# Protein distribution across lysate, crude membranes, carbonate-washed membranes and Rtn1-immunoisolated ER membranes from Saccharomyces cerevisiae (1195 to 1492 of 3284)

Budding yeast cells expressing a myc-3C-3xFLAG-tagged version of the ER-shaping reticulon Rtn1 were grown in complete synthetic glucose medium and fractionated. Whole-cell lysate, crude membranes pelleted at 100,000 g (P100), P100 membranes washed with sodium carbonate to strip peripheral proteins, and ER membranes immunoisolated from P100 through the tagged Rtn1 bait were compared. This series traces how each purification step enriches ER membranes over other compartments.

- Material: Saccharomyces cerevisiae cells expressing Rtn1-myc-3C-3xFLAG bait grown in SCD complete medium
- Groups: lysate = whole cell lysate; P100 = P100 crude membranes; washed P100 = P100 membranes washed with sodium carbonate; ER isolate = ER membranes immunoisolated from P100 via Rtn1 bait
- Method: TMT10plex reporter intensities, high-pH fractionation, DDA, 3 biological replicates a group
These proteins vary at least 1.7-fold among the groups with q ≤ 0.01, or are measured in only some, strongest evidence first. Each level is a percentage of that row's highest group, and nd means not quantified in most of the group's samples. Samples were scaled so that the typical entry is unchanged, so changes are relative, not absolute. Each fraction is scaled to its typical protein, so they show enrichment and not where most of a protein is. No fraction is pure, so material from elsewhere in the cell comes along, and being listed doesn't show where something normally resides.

Symbol,lysate,P100,washed P100,ER isolate
VTC5,17,45,100,65
AOS1,100,15,5,14
UGA1,100,14,6,10
SNQ2,20,39,86,100
YPI1,100,39,8,38
LPD1,52,100,9,27
QDR3,20,32,68,100
GIM3,100,11,6,nd
HXT1,20,41,100,92
SRC1,23,32,69,100
CHZ1,100,9,9,nd
YLR407W,16,35,16,100
NCE102,19,43,100,59
ALD3,100,14,16,9
FAP1,80,100,77,7
FRE6,18,40,86,100
SAY1,17,27,48,100
MLC1,100,37,11,4
PPZ1,21,35,76,100
YRO2,19,44,100,92
RPL43A,29,86,100,21
YDR338C,9,40,100,76
PRO3,100,24,23,14
PRE5,100,39,23,16
RMD8,15,28,68,100
POL30,100,8,9,6
PAR32,65,100,18,57
NAB2,100,51,13,10
PRE3,100,34,22,17
OXA1,22,36,77,100
VCX1,18,47,100,54
RHO1,21,43,73,100
IMG2,47,100,10,31
YBL055C,100,13,10,nd
ATP16,100,70,8,84
SDO1,59,100,13,11
HSL7,51,100,48,14
DIP5,19,47,100,96
RAS2,19,28,47,100
RML2,29,54,100,17
CAB1,100,22,24,30
ZUO1,39,100,7,26
RAP1,100,45,15,37
UBP14,100,15,17,10
YHB1,100,19,19,15
SMF3,17,46,100,78
YMR253C,19,52,100,75
CIR2,33,48,22,100
TRM9,100,20,10,22
PRE6,100,47,27,20
NPC2,100,22,10,27
YDL124W,100,11,10,5
ATX2,15,43,80,100
OPT1,16,35,75,100
YKE2,100,10,9,nd
RPL24B,18,46,100,11
SUR7,17,41,100,50
TMA46,38,100,7,26
PAN5,100,15,11,6
NOP56,19,31,30,100
MRP51,41,65,100,13
PST1,29,19,37,100
ARO4,100,87,9,15
CBF5,22,32,43,100
NOP10,21,38,39,100
TRP2,100,19,18,18
AQR1,13,24,65,100
BAT2,100,24,21,34
SLG1,20,40,100,98
UTP9,67,100,16,79
"ARG5,6",100,51,32,24
ASF1,100,18,8,16
FIS1,19,33,61,100
NHP6A,100,60,7,5
PFK2,100,59,31,20
MMT2,22,32,65,100
YPR127W,100,19,15,20
NOP53,29,56,23,100
RPS21A,70,100,11,22
PEX10,21,51,100,83
PEX14,15,38,100,66
MDJ1,19,35,48,100
ABP1,100,27,29,21
PDB1,46,100,79,24
GCD14,100,54,13,16
HEM1,100,25,27,35
VPS29,74,100,21,21
ENT3,100,63,29,22
RNR2,100,17,22,13
YDR341C,100,15,10,10
COQ8,24,39,71,100
FYV6,75,100,13,32
TOS7,21,45,100,81
CHS1,20,47,100,73
MRPS8,61,100,54,4
IPP1,100,12,13,15
ALR1,22,47,100,97
YMR027W,100,14,9,8
NPP1,20,44,93,100
WSC2,22,43,100,95
GND1,59,100,9,23
ALD4,100,18,9,17
ZRT3,16,41,100,77
TEF4,100,29,21,17
YML018C,20,51,100,69
AKL1,23,40,36,100
POL31,100,72,47,21
PNS1,17,44,93,100
STB3,100,50,20,31
RPC37,100,60,16,18
UIP4,13,20,41,100
UBP10,23,40,24,100
CDC42,21,39,72,100
CIR1,100,93,23,19
YHM2,22,38,88,100
PHO8,20,42,100,73
FAA1,20,40,41,100
DLD2,100,15,8,56
ARP3,100,90,51,22
BUD13,75,100,10,38
ROM2,20,36,42,100
SKT5,24,44,35,100
CDC11,49,100,18,43
RPL14A,44,100,66,17
VPS35,50,100,92,21
SYN8,18,48,100,38
LAS17,28,45,17,100
MCH1,20,41,93,100
DLD3,100,26,30,18
BUD14,100,22,12,16
AVT6,19,51,100,61
RPN5,100,54,20,28
TMA16,60,100,16,44
IDP3,100,78,7,11
RPN12,100,39,10,16
EBP2,24,48,37,100
SSF2,25,42,16,100
SDS22,100,47,18,35
NAT1,60,100,34,17
SSU1,15,34,70,100
NBR9,15,26,54,100
TSR4,100,31,19,15
TRP3,100,28,25,17
CBP4,21,29,73,100
FIP1,100,89,17,23
PUN1,21,48,100,70
YDL157C,21,36,78,100
SEC3,25,53,60,100
FTR1,18,41,100,80
YBL029C-A,20,40,100,89
MAK10,61,100,48,17
SLM4,56,100,56,21
PBY1,100,21,23,20
HEM3,100,21,17,9
PUF6,22,53,64,100
SRO9,84,100,50,19
RPC10,100,89,13,32
PUS4,100,21,16,19
SEN54,25,38,81,100
MRH1,19,40,100,79
NUP2,100,51,27,48
LSM7,100,64,23,17
MCR1,21,26,54,100
SSH4,20,48,100,56
PDR17,71,100,35,22
NAM9,44,62,100,14
YPK9,15,45,100,98
DDP1,100,77,23,25
PHO91,21,50,100,82
OAC1,24,44,98,100
RPS31,26,51,100,18
CAJ1,75,100,13,17
YHR112C,100,33,18,19
FMP45,20,45,100,98
HAT2,100,26,25,4
RPS2,33,59,100,12
IRC24,100,28,20,30
SCP160,48,100,11,29
YNL035C,100,58,47,11
RRT14,23,47,27,100
PLB2,29,23,56,100
MCT1,100,42,18,9
RPS24A,51,92,100,22
YCR087C-A,23,41,20,100
CUB1,100,39,24,21
YRB1,100,29,20,25
TRM11,100,21,19,18
YLR413W,21,42,100,76
YGL108C,23,46,76,100
SSZ1,39,100,8,25
CCP1,100,24,29,61
GLD1,19,50,100,60
BNA4,22,40,84,100
MRPL10,43,77,100,15
RPL36A,41,100,74,9
ACT1,100,23,23,25
TVP38,18,56,100,45
ENV9,16,18,37,100
PDP3,55,100,18,30
PRP38,18,23,20,100
NAB3,100,56,25,24
EAP1,100,86,18,21
PXL1,25,21,20,100
BNI1,23,38,39,100
SRF1,24,40,88,100
RSM7,76,100,33,18
ULP1,27,36,68,100
DIM1,82,100,31,15
HSP82,100,21,27,29
AXL2,22,48,100,95
LYS4,100,38,18,23
MRPL24,34,61,100,26
GTT1,20,26,51,100
NOB1,83,100,58,24
YCK2,25,56,85,100
HSM3,100,14,15,19
BUD20,52,100,18,28
PCP1,25,38,100,93
ASK1,100,97,31,14
CIT2,70,100,34,16
LEA1,100,78,16,14
LAP2,100,18,14,17
MRP49,65,100,23,19
CTP1,25,34,78,100
MIC26,24,43,98,100
POP4,62,66,100,21
NHP6B,100,84,3,nd
ATP1,98,79,19,100
SPE1,100,27,36,16
YBR220C,12,41,81,100
MLP1,100,39,26,28
FUM1,95,100,15,14
RPB9,100,26,24,10
TOA1,100,26,11,20
VTC3,17,41,100,87
ARP5,100,73,22,18
MDY2,97,100,14,24
RIB2,100,26,22,35
RSM19,50,71,16,100
SIW14,100,17,19,16
PHO4,100,74,16,48
ENT5,63,100,38,18
LSP1,94,85,20,100
PNO1,53,100,23,20
SPB1,27,52,91,100
HAL9,54,100,27,20
TCD2,27,42,89,100
MPP6,84,100,19,77
CRZ1,100,49,22,31
LOC1,22,42,30,100
NNR2,56,100,35,19
RPL37A,24,66,100,16
DDI1,25,22,18,100
TVP18,17,46,100,50
MRPS5,49,81,100,12
PBI2,100,39,21,7
PET9,27,39,92,100
HXT2,19,40,100,68
SSA2,100,28,19,20
VMS1,57,100,9,24
SER1,100,19,19,18
YGP1,100,28,16,19
PWP1,100,50,25,17
RKM1,100,29,24,30
PEP12,23,47,100,38
TSC11,26,49,100,100
GPP2,100,17,22,21
VPS5,57,100,34,19
YVH1,60,100,33,18
DRE2,100,33,23,27
PGC1,21,26,48,100
SCM4,26,40,100,78
YLR363W-A,91,95,18,100
ARC18,100,78,30,19
TIM44,27,40,77,100
TPS2,100,91,50,19
YAP1802,24,42,23,100
SCO2,25,36,93,100
MRPL27,39,67,100,16
AIM2,100,23,23,41
CPR1,100,31,38,17
YCK1,23,44,86,100
DCK1,24,62,100,67
TIM21,25,40,96,100
MSS4,25,41,55,100
TRP4,74,100,12,34
SLM1,24,53,22,100
TUP1,100,26,30,24
DRN1,100,31,20,16
ELC1,100,44,13,12
LYS1,54,100,11,5
MAK16,22,41,21,100
MIG1,71,100,22,14
ARA2,100,17,18,19
YSC83,22,32,65,100
PHB1,25,40,100,74
CCE1,44,74,100,26
MAF1,100,43,19,22